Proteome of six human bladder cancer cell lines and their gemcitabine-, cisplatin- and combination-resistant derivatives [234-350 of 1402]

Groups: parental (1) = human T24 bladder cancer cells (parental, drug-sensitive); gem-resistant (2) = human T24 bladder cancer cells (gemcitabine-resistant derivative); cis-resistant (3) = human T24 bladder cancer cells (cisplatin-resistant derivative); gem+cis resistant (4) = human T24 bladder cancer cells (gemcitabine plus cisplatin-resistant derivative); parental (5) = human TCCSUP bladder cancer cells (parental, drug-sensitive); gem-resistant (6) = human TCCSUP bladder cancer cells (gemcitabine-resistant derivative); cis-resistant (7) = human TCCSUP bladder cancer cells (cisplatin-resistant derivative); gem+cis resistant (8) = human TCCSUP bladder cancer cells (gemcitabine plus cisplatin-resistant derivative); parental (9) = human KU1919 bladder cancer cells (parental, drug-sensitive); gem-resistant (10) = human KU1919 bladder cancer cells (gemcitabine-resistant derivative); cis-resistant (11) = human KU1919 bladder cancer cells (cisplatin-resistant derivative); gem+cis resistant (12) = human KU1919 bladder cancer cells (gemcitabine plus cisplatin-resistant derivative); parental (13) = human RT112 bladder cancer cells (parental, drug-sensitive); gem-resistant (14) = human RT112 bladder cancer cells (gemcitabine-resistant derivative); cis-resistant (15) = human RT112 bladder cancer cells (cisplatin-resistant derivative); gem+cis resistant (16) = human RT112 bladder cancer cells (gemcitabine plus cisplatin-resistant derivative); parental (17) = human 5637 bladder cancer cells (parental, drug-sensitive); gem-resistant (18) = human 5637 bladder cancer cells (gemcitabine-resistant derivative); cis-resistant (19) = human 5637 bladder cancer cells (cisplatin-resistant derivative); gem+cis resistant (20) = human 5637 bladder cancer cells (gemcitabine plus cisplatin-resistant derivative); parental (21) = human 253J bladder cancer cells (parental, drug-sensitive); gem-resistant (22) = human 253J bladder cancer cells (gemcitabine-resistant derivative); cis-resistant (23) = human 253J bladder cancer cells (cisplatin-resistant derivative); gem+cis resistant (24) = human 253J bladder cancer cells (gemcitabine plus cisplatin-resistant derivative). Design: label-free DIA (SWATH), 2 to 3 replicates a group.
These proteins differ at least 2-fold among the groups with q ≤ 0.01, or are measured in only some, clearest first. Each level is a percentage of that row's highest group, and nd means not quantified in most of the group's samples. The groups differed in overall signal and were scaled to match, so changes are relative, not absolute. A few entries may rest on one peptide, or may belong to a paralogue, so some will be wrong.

Gene name	Description	parental (1)	gem-resistant (2)	cis-resistant (3)	gem+cis resistant (4)	parental (5)	gem-resistant (6)	cis-resistant (7)	gem+cis resistant (8)	parental (9)	gem-resistant (10)	cis-resistant (11)	gem+cis resistant (12)	parental (13)	gem-resistant (14)	cis-resistant (15)	gem+cis resistant (16)	parental (17)	gem-resistant (18)	cis-resistant (19)	gem+cis resistant (20)	parental (21)	gem-resistant (22)	cis-resistant (23)	gem+cis resistant (24)
ANXA2	Annexin A2	26	19	14	18	10	34	21	23	57	100	45	59	10	14	13	13	17	26	13	10	18	31	24	32
NMT1	Glycylpeptide N-tetradecanoyltransferase 1	27	26	26	30	22	19	16	16	28	21	42	46	31	23	26	32	74	100	92	83	34	24	28	28
BID	BH3-interacting domain death agonist	19	20	48	26	30	26	33	36	54	74	78	41	100	70	62	42	10	26	24	18	10	13	10	11
QARS1	Glutamine--tRNA ligase	31	37	45	52	59	87	56	65	36	26	37	20	56	42	48	57	65	71	86	76	94	84	84	100
BICD2	Protein bicaudal D homolog 2	21	19	26	21	30	21	34	31	28	54	43	46	24	16	13	14	45	36	87	100	25	17	9	17
AARS1	Alanine--tRNA ligase, cytoplasmic	19	22	26	25	51	34	86	81	71	93	28	27	47	65	55	59	58	41	40	41	67	100	70	93
SMC4	Structural maintenance of chromosomes protein 4	75	100	82	81	76	46	64	74	34	59	61	59	53	50	79	64	40	26	74	64	23	18	16	15
CDA	Cytidine deaminase	nd	nd	nd	nd	nd	nd	13	8	nd	nd	5	8	28	21	12	100	nd	nd	nd	nd	nd	nd	nd	nd
MAT2B	Methionine adenosyltransferase 2 subunit beta	100	51	55	64	25	32	23	17	30	34	34	31	51	62	39	37	73	84	42	50	63	65	92	50
TPD52L1	Tumor protein D53	nd	nd	nd	nd	16	55	nd	nd	6	10	7	31	36	49	46	44	nd	nd	36	24	46	90	100	96
ECHS1	Enoyl-CoA hydratase, mitochondrial	6	8	12	17	18	25	28	25	100	30	40	41	22	21	20	27	24	19	9	43	42	57	46	84
HSPH1	Heat shock protein 105 kDa	23	37	35	39	43	25	50	66	52	59	59	40	44	56	59	76	100	83	74	62	14	20	25	26
TNC	Tenascin	nd	nd	nd	nd	56	nd	54	nd	nd	nd	nd	nd	9	36	29	6	100	23	83	55	nd	20	nd	25
CD2AP	CD2-associated protein	14	11	23	14	44	53	45	40	34	62	45	100	41	40	39	28	45	22	31	41	63	64	52	59
PRPS1	Ribose-phosphate pyrophosphokinase 1	59	33	47	36	15	19	19	10	24	29	12	30	35	27	26	nd	37	15	24	26	75	100	81	77
SMS	Spermine synthase	13	48	48	17	72	35	61	49	7	6	15	11	25	20	18	28	20	30	67	66	69	55	100	53
KRT18	Keratin, type I cytoskeletal 18	60	58	54	41	3	6	7	6	100	79	48	49	24	18	21	27	28	22	45	15	9	19	3	5
OXSR1	Serine/threonine-protein kinase OSR1	13	40	27	11	91	68	99	76	53	64	65	96	55	62	100	90	57	66	74	56	43	36	28	55
HNRNPUL2	Heterogeneous nuclear ribonucleoprotein U-like protein 2	21	18	27	29	26	36	45	38	56	41	35	50	68	74	85	73	100	83	67	59	30	47	33	37
AMPD2	AMP deaminase 2	47	30	35	43	16	14	nd	7	100	42	60	44	23	26	nd	nd	10	16	17	12	19	19	32	16
MAP2K1	Dual specificity mitogen-activated protein kinase kinase 1	38	15	16	13	nd	nd	nd	nd	10	14	12	13	6	7	6	7	70	100	nd	93	60	nd	nd	51
HLA-E	HLA class I histocompatibility antigen, alpha chain E	4	4	4	4	17	100	15	12	12	8	6	7	14	18	12	24	6	4	3	2	nd	6	4	5
SMTN	Smoothelin	100	50	56	43	13	28	64	30	30	56	53	31	29	10	26	15	12	8	7	8	42	44	33	30
SELENOH	Selenoprotein H	17	25	26	23	25	28	38	56	12	16	22	18	26	31	32	34	100	61	61	56	36	57	18	31
LUZP1	Leucine zipper protein 1	99	69	71	35	100	67	28	28	44	57	40	52	30	26	24	29	55	67	50	39	7	nd	nd	11
RPL32	Large ribosomal subunit protein eL32	23	21	28	24	10	14	18	12	85	82	69	74	56	67	46	70	100	66	88	33	nd	82	94	59
RPS12	Small ribosomal subunit protein eS12	78	70	86	63	45	47	48	53	87	63	58	56	59	84	81	84	15	6	22	5	62	100	88	71
PLOD1	Procollagen-lysine,2-oxoglutarate 5-dioxygenase 1	52	100	32	89	64	51	38	26	nd	nd	14	nd	35	36	29	23	7	12	32	26	41	36	26	27
SMC2	Structural maintenance of chromosomes protein 2	69	63	54	58	43	47	50	67	37	56	48	52	36	30	35	31	58	61	100	69	18	19	18	14
PTBP3	Polypyrimidine tract-binding protein 3	17	27	22	31	87	64	72	88	71	92	100	87	57	51	45	51	60	41	44	60	56	56	69	52
BCAS2	Pre-mRNA-splicing factor SPF27	76	61	77	67	16	16	17	21	66	28	43	39	28	27	31	32	100	54	50	52	21	41	46	48
IGFBP7	Insulin-like growth factor-binding protein 7	24	9	6	13	29	100	nd	nd	nd	nd	nd	nd	nd	nd	nd	nd	nd	nd	nd	nd	28	nd	nd	nd
UCHL3	Ubiquitin carboxyl-terminal hydrolase isozyme L3	28	17	12	17	88	100	59	87	12	13	11	15	17	17	17	34	14	11	12	8	46	34	62	47
DUSP3	Dual specificity protein phosphatase 3	43	36	47	51	39	63	44	24	22	15	33	43	27	17	41	38	28	100	62	56	64	55	53	64
HK1	Hexokinase-1	48	49	52	39	100	67	64	11	14	14	49	22	42	26	26	33	22	27	40	42	nd	nd	nd	nd
GET3	ATPase GET3	13	12	39	37	60	49	75	48	80	70	100	37	29	32	18	16	78	95	43	50	57	67	69	58
ACO1	Cytoplasmic aconitate hydratase	56	50	62	85	45	44	64	26	24	43	100	68	12	17	15	10	15	58	41	42	50	44	88	37
AIP	AH receptor-interacting protein	22	23	25	25	26	33	32	22	66	92	60	100	25	23	24	21	25	20	13	12	15	33	26	30
UCHL1	Ubiquitin carboxyl-terminal hydrolase isozyme L1	31	nd	nd	nd	37	44	41	38	79	100	91	69	46	nd	51	nd	nd	56	35	33	nd	nd	nd	17
HSPB1	Heat shock protein beta-1	100	2	57	nd	27	69	33	19	14	15	11	5	31	30	34	31	69	15	12	10	5	53	47	55
ZNF326	DBIRD complex subunit ZNF326	37	52	36	31	40	49	nd	nd	29	44	33	47	26	45	33	21	100	76	80	56	13	21	25	20
CLUH	Clustered mitochondria protein homolog	49	90	94	68	51	19	20	26	100	64	56	40	58	67	90	52	15	21	35	39	44	27	39	47
SNX5	Sorting nexin-5	29	12	38	33	61	38	24	13	100	97	64	73	54	48	27	29	25	55	39	48	44	35	41	40
TOMM34	Mitochondrial import receptor subunit TOM34	100	74	96	76	47	37	84	67	52	27	57	21	53	43	24	27	68	71	61	43	19	17	16	18
CTTN	Src substrate cortactin	22	14	13	11	18	19	20	13	64	100	48	75	26	31	30	32	22	16	19	21	15	18	12	21
EPPK1	Epiplakin	92	83	93	72	31	37	23	28	45	35	13	58	70	78	17	10	100	50	14	26	42	45	30	56
POTEF	POTE ankyrin domain family member F	42	37	44	35	31	43	43	35	33	43	33	36	12	13	17	17	48	100	53	52	27	34	27	29
EIF4B	Eukaryotic translation initiation factor 4B	48	47	48	37	19	21	22	30	51	65	39	41	34	37	44	40	28	12	17	23	55	67	82	100
PGM3	Phosphoacetylglucosamine mutase	90	69	55	93	80	100	79	56	11	11	14	15	26	27	32	47	60	25	51	30	68	39	24	22
TRIP6	Thyroid receptor-interacting protein 6	27	14	52	11	45	51	49	66	57	68	68	67	35	36	52	44	50	21	58	24	55	51	51	100
PYGB	Glycogen phosphorylase, brain form	43	39	20	49	46	52	97	32	23	73	36	64	53	16	15	15	49	100	38	61	81	64	70	51
PTMS	Parathymosin	80	40	48	49	61	100	90	86	38	22	12	17	42	42	90	88	47	nd	nd	nd	nd	nd	nd	nd
SEC24C	Protein transport protein Sec24C	100	64	73	79	90	68	69	45	47	43	54	45	39	31	24	20	44	31	39	39	59	44	58	49
SLAIN2	SLAIN motif-containing protein 2	44	40	40	39	100	39	68	70	21	33	34	40	43	66	51	34	26	17	21	11	14	27	30	25
ATP5PO	ATP synthase peripheral stalk subunit OSCP, mitochondrial	14	14	19	19	21	31	40	100	93	61	48	39	7	7	10	13	51	51	42	49	50	71	88	35
ANXA8	Annexin A8	100	44	9	27	11	26	nd	nd	26	69	21	31	32	49	30	50	nd	nd	nd	nd	nd	nd	nd	nd
RCC2	Protein RCC2	17	35	24	19	38	41	27	33	30	53	40	42	49	40	29	37	78	100	74	66	26	38	52	40
MVB12A	Multivesicular body subunit 12A	28	27	19	21	40	61	52	25	27	57	63	44	53	59	35	35	100	96	63	79	16	17	nd	18
BCCIP	BRCA2 and CDKN1A-interacting protein	27	42	37	38	89	18	37	34	85	63	86	57	91	73	87	85	50	41	49	100	34	19	15	30
LMO7	LIM domain only protein 7	45	41	13	36	13	16	43	100	31	nd	37	nd	43	19	36	49	12	18	54	nd	nd	nd	nd	nd
CTNND1	Catenin delta-1	17	18	26	17	29	24	26	26	29	35	29	35	61	58	100	72	76	53	49	47	41	38	37	38
ATP1B1	Sodium/potassium-transporting ATPase subunit beta-1	4	19	4	nd	24	31	25	13	14	18	15	18	39	54	55	nd	51	100	31	10	27	19	35	13
PDCD10	Programmed cell death protein 10	23	43	49	32	77	34	49	58	64	47	56	51	62	77	64	61	100	60	85	75	23	12	18	24
ENO2	Gamma-enolase	63	74	71	49	71	67	92	87	43	47	46	76	10	nd	nd	nd	26	21	18	19	86	100	20	32
EPB41L1	Band 4.1-like protein 1	nd	nd	nd	nd	21	28	49	12	nd	74	nd	nd	78	35	41	33	8	15	43	16	66	50	100	93
OAS3	2'-5'-oligoadenylate synthase 3	10	15	15	nd	19	44	30	34	nd	nd	nd	nd	27	30	9	8	4	13	13	24	100	22	43	40
FN3KRP	Ketosamine-3-kinase	99	76	78	86	56	100	80	93	17	12	16	17	11	12	16	nd	14	13	9	nd	nd	nd	nd	nd
PTPRK	Receptor-type tyrosine-protein phosphatase kappa	nd	nd	nd	nd	34	76	38	34	9	19	19	33	40	56	25	29	100	63	28	13	nd	nd	nd	nd
SUCLG1	Succinate--CoA ligase [ADP/GDP-forming] subunit alpha, mitochondrial	17	28	20	34	37	34	42	51	17	11	10	12	36	31	63	74	33	95	56	82	100	76	99	63
MYLK	Myosin light chain kinase, smooth muscle	nd	nd	nd	nd	10	7	78	47	nd	50	24	28	57	nd	nd	nd	nd	100	nd	nd	nd	29	nd	19
EIF4A2	Eukaryotic initiation factor 4A-II	8	10	22	16	26	16	6	8	39	12	43	38	20	14	16	16	4	30	21	6	72	64	23	100
PFAS	Phosphoribosylformylglycinamidine synthase	60	91	84	93	73	66	77	100	78	39	47	36	26	33	42	21	29	22	25	33	68	73	71	75
EIF4G2	Eukaryotic translation initiation factor 4 gamma 2	35	47	41	38	45	63	23	27	56	40	43	33	26	25	19	27	44	60	53	100	13	9	10	14
CPNE3	Copine-3	29	42	32	38	16	16	30	23	16	29	30	42	85	100	88	92	31	23	58	34	17	19	28	29
DCK	Deoxycytidine kinase	31	39	44	21	61	23	49	nd	nd	14	20	16	18	nd	11	nd	82	100	39	26	17	nd	nd	nd
HEBP2	Heme-binding protein 2	99	50	39	45	40	41	29	8	41	31	55	54	66	79	100	87	38	53	50	75	35	32	66	56
NARS1	Asparagine--tRNA ligase, cytoplasmic	68	85	100	73	31	46	49	62	54	67	50	41	35	37	41	32	43	24	29	36	52	50	55	56
CAPNS1	Calpain small subunit 1	53	54	59	40	11	40	50	36	73	100	43	60	60	77	81	73	19	10	33	12	65	78	91	65
SH3BGRL	Adapter SH3BGRL	57	46	39	44	25	69	86	25	36	24	15	55	55	81	70	49	10	nd	65	nd	100	87	95	94
SMARCC1	SWI/SNF complex subunit SMARCC1	46	40	30	32	64	91	69	96	17	19	20	15	26	27	26	32	84	42	100	61	13	18	11	14
THOP1	Thimet oligopeptidase	86	80	88	74	100	50	54	55	23	36	23	23	49	48	38	32	48	92	47	31	28	34	43	34
DSP	Desmoplakin	22	11	9	8	19	23	28	17	37	58	24	42	48	35	59	57	100	17	20	15	14	7	4	13
CUL2	Cullin-2	21	30	22	19	26	17	13	10	36	30	34	37	66	47	46	46	21	70	22	20	68	100	52	92
PMM2	Phosphomannomutase 2	75	53	47	62	42	34	35	48	44	67	47	40	29	17	24	22	23	10	22	20	73	87	75	100
QDPR	Dihydropteridine reductase	25	25	57	29	24	27	33	35	24	27	12	24	57	100	39	59	23	16	25	15	nd	nd	nd	nd
MRTO4	mRNA turnover protein 4 homolog	16	26	17	24	33	23	23	23	31	28	31	21	40	38	23	37	24	20	41	60	81	89	99	100
VPS4B	Vacuolar protein sorting-associated protein 4B	32	36	77	47	17	47	53	44	61	78	100	62	31	33	29	27	16	30	45	45	53	40	36	45
GMDS	GDP-mannose 4,6 dehydratase	9	7	7	7	14	13	12	18	10	11	8	17	15	8	4	7	10	24	11	22	12	19	24	100
GNPNAT1	Glucosamine 6-phosphate N-acetyltransferase	34	53	54	39	20	9	17	44	65	44	45	39	100	53	69	59	8	17	10	28	nd	nd	nd	nd
GBF1	Golgi-specific brefeldin A-resistance guanine nucleotide exchange factor 1	98	56	45	100	30	21	24	17	38	55	44	39	23	27	31	27	23	36	28	42	32	9	8	20
CMAS	N-acylneuraminate cytidylyltransferase	48	73	63	56	100	nd	nd	nd	17	32	20	38	44	46	32	40	9	9	22	15	47	44	18	23
CYB5R1	NADH-cytochrome b5 reductase 1	8	13	8	10	4	9	10	7	26	17	21	20	79	79	64	100	11	13	9	19	nd	nd	nd	nd
SIPA1L3	Signal-induced proliferation-associated 1-like protein 3	56	52	55	39	95	97	71	89	13	14	11	19	91	89	100	81	61	64	65	67	49	56	44	20
DNAJC9	DnaJ homolog subfamily C member 9	35	59	22	100	22	20	34	14	26	12	26	23	13	10	8	26	24	33	16	17	13	15	17	11
CNPY2	Protein canopy homolog 2	100	70	44	38	27	30	21	28	21	25	19	20	15	17	14	17	15	19	22	20	23	22	25	18
RBBP7	Histone-binding protein RBBP7	33	91	59	52	93	73	73	100	14	19	25	22	39	39	36	44	46	58	83	59	48	31	43	41
SEC23B	Protein transport protein Sec23B	31	18	34	29	38	20	21	15	30	32	29	33	62	38	34	25	63	24	39	35	96	82	90	100
ALDOC	Fructose-bisphosphate aldolase C	95	76	44	91	57	nd	nd	nd	79	46	100	91	65	56	42	43	78	nd	nd	nd	9	52	11	17
RAD23B	UV excision repair protein RAD23 homolog B	51	49	39	42	13	23	14	14	16	23	19	23	17	20	18	17	19	9	100	33	22	20	22	12
PPIH	Peptidyl-prolyl cis-trans isomerase H	18	17	23	17	19	17	13	14	34	44	23	44	73	84	68	100	26	42	42	50	39	nd	nd	62
LAMC1	Laminin subunit gamma-1	42	42	32	34	44	40	63	100	12	34	18	30	20	17	12	15	28	23	28	20	59	81	77	72
TWF1	Twinfilin-1	28	36	25	23	77	75	84	71	34	36	23	33	55	58	46	75	100	62	89	86	35	37	45	44
JMJD7	Bifunctional peptidase and (3S)-lysyl hydroxylase JMJD7	34	51	50	54	36	65	100	61	7	9	7	12	38	56	51	47	89	23	74	66	44	48	51	45
HMGCS1	Hydroxymethylglutaryl-CoA synthase, cytoplasmic	55	29	32	27	16	84	25	37	18	8	15	17	17	21	11	20	100	23	38	29	14	14	13	13
RPL36	Large ribosomal subunit protein eL36	44	16	20	17	42	24	32	31	100	74	61	62	8	12	11	21	50	40	50	50	51	66	93	82
SERPINB8	Serpin B8	52	76	57	100	9	21	31	11	21	18	29	nd	53	nd	nd	nd	nd	27	18	16	20	32	10	nd
S100A16	Protein S100-A16	46	32	27	25	3	29	18	10	29	25	35	22	75	87	100	80	27	7	15	11	nd	16	nd	24
SPINT2	Kunitz-type protease inhibitor 2	nd	nd	nd	nd	nd	nd	nd	nd	64	91	26	100	18	30	28	31	11	17	24	26	9	9	14	nd
LRRC47	Leucine-rich repeat-containing protein 47	86	100	69	48	54	46	26	35	19	38	40	29	34	37	38	48	32	51	47	45	27	22	24	26
TPM1	Tropomyosin alpha-1 chain	29	23	13	19	21	100	29	28	48	89	32	58	14	8	24	31	30	81	14	17	60	75	54	62
MPRIP	Myosin phosphatase Rho-interacting protein	45	51	32	38	31	44	43	46	57	67	100	41	36	28	26	29	11	16	25	20	64	91	76	79
CPOX	Oxygen-dependent coproporphyrinogen-III oxidase, mitochondrial	nd	12	nd	nd	16	48	88	100	32	nd	16	nd	10	9	21	22	10	11	9	11	nd	11	21	16
CAPN1	Calpain-1 catalytic subunit	42	50	58	59	18	31	41	24	64	61	44	41	70	96	74	92	35	100	76	48	27	37	24	48
PPIC	Peptidyl-prolyl cis-trans isomerase C	nd	13	10	nd	20	68	39	40	25	17	19	32	25	25	15	16	45	100	65	31	26	17	17	35
NUP50	Nuclear pore complex protein Nup50	63	46	73	47	54	27	45	31	33	20	59	31	24	21	22	22	100	64	49	65	30	30	19	19
PRPSAP2	Phosphoribosyl pyrophosphate synthase-associated protein 2	17	27	23	26	29	15	20	27	19	19	18	32	65	79	100	59	16	19	13	16	18	14	13	19
SRP68	Signal recognition particle subunit SRP68	91	99	95	100	50	47	63	91	23	12	43	44	73	66	94	84	65	61	74	80	65	34	63	65